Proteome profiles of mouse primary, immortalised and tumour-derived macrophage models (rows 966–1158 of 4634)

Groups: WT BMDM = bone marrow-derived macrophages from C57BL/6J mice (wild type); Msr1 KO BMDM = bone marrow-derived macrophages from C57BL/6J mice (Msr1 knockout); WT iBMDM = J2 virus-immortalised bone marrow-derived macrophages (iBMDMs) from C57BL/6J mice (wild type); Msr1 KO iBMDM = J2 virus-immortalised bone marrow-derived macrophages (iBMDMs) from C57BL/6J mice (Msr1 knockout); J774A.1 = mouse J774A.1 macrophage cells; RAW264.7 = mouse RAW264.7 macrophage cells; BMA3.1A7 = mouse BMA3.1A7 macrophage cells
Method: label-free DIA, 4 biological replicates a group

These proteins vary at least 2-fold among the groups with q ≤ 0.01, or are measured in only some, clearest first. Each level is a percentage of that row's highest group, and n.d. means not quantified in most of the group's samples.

Gene,Protein name,WT BMDM,Msr1 KO BMDM,WT iBMDM,Msr1 KO iBMDM,J774A.1,RAW264.7,BMA3.1A7
Rhbdf2,Inactive rhomboid protein 2,63,96,9,14,100,61,19
H3-5/H3c1/H3c2/…,Histone H3.3C,100,91,24,25,46,40,81
Gnptab,N-acetylglucosamine-1-phosphotransferase subunits alpha/beta,77,100,47,76,8,41,n.d.
Q8VE95,UPF0598 protein C8orf82 homolog,17,12,100,74,55,80,71
Mrpl16,Large ribosomal subunit protein uL16m,18,19,94,100,82,69,27
Set,Protein SET,31,27,58,47,29,52,100
Rpusd4,"Pseudouridylate synthase RPUSD4, mitochondrial",19,18,61,100,80,73,39
Exosc1,Exosome complex component CSL4,16,13,95,100,85,79,31
Paox,Peroxisomal N(1)-acetyl-spermine/spermidine oxidase,90,100,11,7,41,18,n.d.
Adam17,Disintegrin and metalloproteinase domain-containing protein 17,40,41,18,19,100,48,19
Rrp8,Ribosomal RNA-processing protein 8,19,19,64,70,100,70,71
Actr1b,Beta-centractin,100,85,21,19,15,25,71
Cst3,Cystatin-C,32,36,23,30,100,76,14
Bcap31,B-cell receptor-associated protein 31,100,92,33,43,26,41,37
Mthfd2,"Bifunctional methylenetetrahydrofolate dehydrogenase/cyclohydrolase, mitochondrial",19,22,54,65,98,71,100
Actn1,Alpha-actinin-1,100,92,48,37,30,41,27
Atp6v1g1,V-type proton ATPase subunit G 1,100,83,56,46,34,33,19
Dag1,Dystroglycan 1,100,80,n.d.,4,9,5,n.d.
Myl1,"Myosin light chain 1/3, skeletal muscle isoform",100,92,39,19,21,29,49
Svil,Supervillin,67,78,n.d.,17,100,n.d.,60
Rai14,Ankycorbin,61,100,11,42,62,22,36
Rassf4,Ras association domain-containing protein 4,83,100,15,30,84,69,70
Arhgap22,Rho GTPase-activating protein 22,100,99,35,19,22,n.d.,20
Coro1b,Coronin-1B,100,93,35,30,29,39,23
Ethe1,"Persulfide dioxygenase ETHE1, mitochondrial",25,23,15,20,100,25,26
Sod1,Superoxide dismutase [Cu-Zn],100,92,56,29,23,49,77
Nup50,Nuclear pore complex protein Nup50,23,30,91,100,89,59,97
Prpf31,U4/U6 small nuclear ribonucleoprotein Prp31,28,27,82,71,48,60,100
Taok3,Serine/threonine-protein kinase TAO3,99,100,25,25,30,55,25
Bmp2k,BMP-2-inducible protein kinase,100,99,24,19,56,49,38
Fxr1,RNA-binding protein FXR1,50,53,44,23,100,70,35
Il16,Pro-interleukin-16,100,99,21,15,n.d.,18,18
B4galnt1,"Beta-1,4 N-acetylgalactosaminyltransferase 1",17,18,86,100,45,52,95
Usp10,Ubiquitin carboxyl-terminal hydrolase 10,20,28,59,100,89,70,70
Chmp1a,Charged multivesicular body protein 1a,100,95,44,42,24,53,45
Dhrs1,Dehydrogenase/reductase SDR family member 1,90,100,30,22,37,41,36
Ada,Adenosine deaminase,12,15,100,11,89,73,48
Pon3,Serum paraoxonase/lactonase 3,69,72,45,46,100,56,24
Cox20,"Cytochrome c oxidase assembly protein COX20, mitochondrial",11,20,68,52,100,41,7
Mrpl3,Large ribosomal subunit protein uL3m,27,18,86,100,72,63,64
Ube2s,Ubiquitin-conjugating enzyme E2 S,7,6,45,82,100,23,26
Aatk,Serine/threonine-protein kinase LMTK1,53,100,18,6,n.d.,n.d.,n.d.
Fxyd5,FXYD domain-containing ion transport regulator 5,60,54,15,29,100,48,19
Nup160,Nuclear pore complex protein Nup160,26,17,82,100,97,54,58
Twf1,Twinfilin-1,93,91,20,32,100,42,36
Abhd11,sn-1-specific diacylglycerol lipase ABHD11,14,n.d.,84,85,87,100,72
Nxf1,Nuclear RNA export factor 1,28,28,66,75,100,70,72
H6pd,GDH/6PGL endoplasmic bifunctional protein,91,100,27,37,39,25,28
Mcub,"Calcium uniporter regulatory subunit MCUb, mitochondrial",67,69,19,n.d.,100,93,15
Abcb1b/Abcb1a,ATP-dependent translocase ABCB1,27,37,34,100,22,39,16
Pigk,GPI-anchor transamidase,32,29,57,67,100,61,14
Pls1/Pls3,Plastin-1,38,42,33,67,34,100,11
Rps19bp1,Active regulator of SIRT1,14,13,53,59,55,41,100
Senp3,Sentrin-specific protease 3,20,26,90,100,98,78,88
Nnt,"NAD(P) transhydrogenase, mitochondrial",n.d.,n.d.,100,11,68,44,64
Cyrib,CYFIP-related Rac1 interactor B,99,100,23,23,54,28,64
Ppp1r21,Protein phosphatase 1 regulatory subunit 21,100,87,22,28,44,51,32
Capg,Macrophage-capping protein,96,100,32,28,44,80,54
Smc5,Structural maintenance of chromosomes protein 5,n.d.,11,62,84,100,63,43
Chchd7,Coiled-coil-helix-coiled-coil-helix domain-containing protein 7,n.d.,n.d.,91,99,100,84,9
Tm9sf2,Transmembrane 9 superfamily member 2,45,44,72,100,86,71,22
Mink1,Misshapen-like kinase 1,100,75,42,50,44,75,14
Usp8,Ubiquitin carboxyl-terminal hydrolase 8,92,100,74,38,21,57,36
Abce1,ATP-binding cassette sub-family E member 1,29,27,95,83,76,100,82
Atxn10,Ataxin-10,22,26,84,78,29,27,100
Pik3r1,Phosphatidylinositol 3-kinase regulatory subunit alpha,100,92,47,41,21,52,21
Hnrnpf,Heterogeneous nuclear ribonucleoprotein F,31,30,73,69,100,66,48
Mipep,Mitochondrial intermediate peptidase,18,26,78,100,42,81,44
Hsd17b11,Estradiol 17-beta-dehydrogenase 11,100,90,43,50,34,33,15
Nup133,Nuclear pore complex protein Nup133,25,30,77,100,89,48,63
Bri3bp,BRI3-binding protein,20,22,61,83,46,76,100
Ctsl,Procathepsin L,59,48,18,20,100,21,17
Arpc4,Actin-related protein 2/3 complex subunit 4,100,88,27,28,41,24,52
Arf5,ADP-ribosylation factor 5,87,100,24,20,41,37,40
Nudt19,Acyl-coenzyme A diphosphatase NUDT19,18,14,69,69,100,46,16
Suz12,Polycomb protein Suz12,17,18,25,37,100,32,50
Kif3b,Kinesin-like protein KIF3B,92,100,42,17,21,29,23
Npm1,Nucleophosmin,18,17,32,35,28,31,100
Tyms,Thymidylate synthase,12,24,52,100,45,79,97
Phb1,Prohibitin 1,32,28,77,99,100,74,62
Pxn,Paxillin,100,86,26,19,35,80,50
Utp15,U3 small nucleolar RNA-associated protein 15 homolog,12,20,66,100,83,45,88
Sun2,SUN domain-containing protein 2,100,87,53,43,88,55,23
Napg,Gamma-soluble NSF attachment protein,99,100,26,30,39,61,30
Decr2,"Peroxisomal 2,4-dienoyl-CoA reductase [(3E)-enoyl-CoA-producing]",100,95,81,58,95,27,19
Dglucy,"D-glutamate cyclase, mitochondrial",93,100,22,93,71,90,34
Ly9,T-lymphocyte surface antigen Ly-9,100,90,57,97,n.d.,64,19
Ppp2r2a,Serine/threonine-protein phosphatase 2A 55 kDa regulatory subunit B alpha isoform,27,26,100,95,76,100,15
Slc31a1,High affinity copper uptake protein 1,89,100,35,35,26,17,27
Nadk2,"NAD kinase 2, mitochondrial",n.d.,14,88,100,97,81,41
Pml,Protein PML,42,26,27,16,100,40,9
Mrpl38,Large ribosomal subunit protein mL38,28,26,87,100,80,64,38
Pip4k2a,Phosphatidylinositol 5-phosphate 4-kinase type-2 alpha,100,87,23,22,28,47,28
Rtn4,Reticulon-4,44,47,17,21,60,100,24
Fbl,rRNA 2'-O-methyltransferase fibrillarin,28,29,76,82,100,65,86
Rdh10,Retinol dehydrogenase 10,n.d.,n.d.,11,26,100,20,n.d.
Gfap/Krt8/Vim/…,Glial fibrillary acidic protein,100,52,10,8,47,14,11
Mkln1,Muskelin,n.d.,12,19,43,100,31,26
Pcbp1,Poly(rC)-binding protein 1,27,26,94,92,74,100,64
Spns1,Protein spinster homolog 1,19,25,75,100,37,29,9
Fndc3a,Fibronectin type-III domain-containing protein 3A,100,79,16,23,24,33,28
Polr2h,"DNA-directed RNA polymerases I, II, and III subunit RPABC3",23,13,89,100,87,65,56
Eed,Polycomb protein EED,27,31,46,56,100,36,87
Fkbp2,Peptidyl-prolyl cis-trans isomerase FKBP2,100,93,75,77,74,77,20
Prex1,"Phosphatidylinositol 3,4,5-trisphosphate-dependent Rac exchanger 1 protein",54,49,23,16,100,52,77
Appl1,DCC-interacting protein 13-alpha,100,91,28,27,17,64,23
Utp11,Probable U3 small nucleolar RNA-associated protein 11,n.d.,19,71,100,80,60,100
Grb2,Growth factor receptor-bound protein 2,97,100,39,40,30,60,27
Mthfd1l,"Monofunctional C1-tetrahydrofolate synthase, mitochondrial",28,31,87,100,66,97,67
Ampd2,AMP deaminase 2,25,26,74,32,35,99,100
Prkcb,Protein kinase C beta type,96,100,n.d.,n.d.,48,n.d.,12
Rasa2,Ras GTPase-activating protein 2,41,n.d.,n.d.,7,24,35,100
Elp1,Elongator complex protein 1,26,28,99,100,27,43,88
Sharpin,Sharpin,68,100,16,n.d.,n.d.,6,27
Adam10,Disintegrin and metalloproteinase domain-containing protein 10,88,82,43,100,93,48,18
Crnkl1,Crooked neck-like protein 1,23,22,76,61,100,56,59
Ctbs,Di-N-acetylchitobiase,100,92,22,17,83,64,28
Akr1e2,"1,5-anhydro-D-fructose reductase",71,66,100,100,24,76,60
Csrp1,Cysteine and glycine-rich protein 1,57,70,56,100,72,35,17
Mgat2,"Alpha-1,6-mannosyl-glycoprotein 2-beta-N-acetylglucosaminyltransferase",44,53,33,65,100,67,18
Smyd5,Protein-lysine N-trimethyltransferase SMYD5,12,24,62,53,30,39,100
Lpl,Lipoprotein lipase,100,82,16,88,17,26,8
Ggct,Gamma-glutamylcyclotransferase,n.d.,n.d.,37,100,6,22,58
Dapk3,Death-associated protein kinase 3,79,73,9,40,59,100,43
Atf6b,Cyclic AMP-dependent transcription factor ATF-6 beta,n.d.,n.d.,14,22,100,31,14
Hgh1,Protein HGH1 homolog,10,13,93,100,43,48,78
Pa2g4,Proliferation-associated protein 2G4,33,33,81,87,48,72,100
Far1,Fatty acyl-CoA reductase 1,23,20,22,43,100,40,44
Mtmr12,Myotubularin-related protein 12,99,100,10,29,15,36,31
Itgb5,Integrin beta-5,76,100,15,21,35,14,n.d.
Nomo1,BOS complex subunit NOMO1,33,32,71,100,84,65,28
Stx12,Syntaxin-12,100,80,28,31,49,28,37
Ccny,Cyclin-Y,47,48,88,100,19,18,17
Rnaset2a/Rnaset2b,Ribonuclease T2-A,72,76,12,20,100,45,19
Tap2,Antigen peptide transporter 2,98,88,16,14,100,52,13
Gar1,H/ACA ribonucleoprotein complex subunit 1,24,20,66,70,100,57,63
Slc26a11,Sodium-independent sulfate anion transporter,100,97,8,6,4,n.d.,26
Entpd6,Ectonucleoside triphosphate diphosphohydrolase 6,n.d.,n.d.,43,27,38,8,100
Elmo2,Engulfment and cell motility protein 2,86,72,20,18,82,48,100
Arhgap15,Rho GTPase-activating protein 15,80,100,40,28,10,26,56
Lrba,Lipopolysaccharide-responsive and beige-like anchor protein,29,33,42,11,21,100,58
Fabp4,"Fatty acid-binding protein, adipocyte",11,10,100,84,n.d.,n.d.,n.d.
Tmem19,Transmembrane protein 19,97,100,44,34,21,n.d.,16
Tpp1,Tripeptidyl-peptidase 1,100,94,33,29,38,36,19
Glrx5,"Glutaredoxin-related protein 5, mitochondrial",52,38,37,17,16,11,100
Diaph1,Protein diaphanous homolog 1,100,95,24,34,29,51,26
Abr,Active breakpoint cluster region-related protein,100,98,44,49,24,67,21
Fkbp5,Peptidyl-prolyl cis-trans isomerase FKBP5,22,29,24,22,100,29,95
Rab13,Ras-related protein Rab-13,90,56,8,9,100,42,n.d.
Tmem120a,Transmembrane protein 120A,97,100,34,68,10,21,16
Mcm3,DNA replication licensing factor MCM3,20,26,39,47,100,47,51
Tmbim6,Bax inhibitor 1,95,100,n.d.,7,20,7,10
Cdk18,Cyclin-dependent kinase 18,100,85,61,99,79,18,92
Atp1b3,Sodium/potassium-transporting ATPase subunit beta-3,27,25,50,100,85,77,25
Dpcd,Protein DPCD,n.d.,n.d.,92,100,11,69,75
Hspa14,Heat shock 70 kDa protein 14,24,29,85,87,53,84,100
Rplp2,Large ribosomal subunit protein P2,45,44,47,32,23,27,100
Nup210,Nuclear pore membrane glycoprotein 210,22,24,54,89,100,48,57
Pcbp2,Poly(rC)-binding protein 2,21,21,81,73,100,71,85
Atad2,ATPase family AAA domain-containing protein 2,15,30,27,47,100,28,47
Cpsf3,Cleavage and polyadenylation specificity factor subunit 3,26,27,81,100,91,73,78
Renbp,N-acylglucosamine 2-epimerase,88,100,67,46,18,33,32
Nckap5l,Nck-associated protein 5-like,n.d.,n.d.,96,100,n.d.,13,22
Deptor,DEP domain-containing mTOR-interacting protein,35,39,75,100,8,46,22
Gnaq,Guanine nucleotide-binding protein G(q) subunit alpha,98,100,53,61,93,49,14
Hirip3,HIRA-interacting protein 3,14,14,47,55,49,48,100
Pelp1,"Proline-, glutamic acid- and leucine-rich protein 1",26,35,77,100,83,55,57
Cpd,Carboxypeptidase D,68,100,26,40,36,34,17
Wdfy2,WD repeat and FYVE domain-containing protein 2,90,59,27,21,100,44,8
Naga,Alpha-N-acetylgalactosaminidase,80,71,34,16,100,53,19
Mcm2,DNA replication licensing factor MCM2,24,31,42,49,100,46,73
Fads2,Acyl-CoA 6-desaturase,8,n.d.,n.d.,n.d.,48,72,100
Ugp2,UTP--glucose-1-phosphate uridylyltransferase,76,85,95,100,28,35,30
Pus10,tRNA pseudouridine synthase Pus10,18,18,79,82,23,39,100
Lzic,Protein LZIC,80,50,61,45,14,53,100
Tlr2,Toll-like receptor 2,21,18,45,14,98,100,35
Zcchc9,Zinc finger CCHC domain-containing protein 9,n.d.,9,58,64,38,22,100
Hmox2,Heme oxygenase 2,100,100,31,33,65,44,31
Chmp2b,Charged multivesicular body protein 2b,100,98,59,61,19,83,54
Dus3l,tRNA-dihydrouridine(47) synthase [NAD(P)(+)]-like,24,23,65,73,41,80,100
Ggh,Gamma-glutamyl hydrolase,100,71,n.d.,6,n.d.,n.d.,n.d.
Cks1b,Cyclin-dependent kinases regulatory subunit 1,6,16,100,80,98,64,98
Lims1,LIM and senescent cell antigen-like-containing domain protein 1,44,41,76,100,37,89,13
Ythdf3,YTH domain-containing family protein 3,100,100,54,15,68,51,65
Vps37a,Vacuolar protein sorting-associated protein 37A,100,93,22,15,31,32,38
Eef1akmt1,EEF1A lysine methyltransferase 1,n.d.,n.d.,93,100,40,73,11
Clic1,Chloride intracellular channel protein 1,100,93,30,28,88,72,46
Cyfip2/Cyfip1,Cytoplasmic FMR1-interacting protein 2,92,100,30,41,68,58,33
Ccdc86,Coiled-coil domain-containing protein 86,21,26,59,57,77,36,100
Paf1,RNA polymerase II-associated factor 1 homolog,19,18,68,84,100,53,59
Stat5b,Signal transducer and activator of transcription 5B,90,100,57,49,13,24,n.d.
Eif2b5,Translation initiation factor eIF2B subunit epsilon,16,30,92,100,52,90,65
Arf6,ADP-ribosylation factor 6,94,100,24,31,45,18,51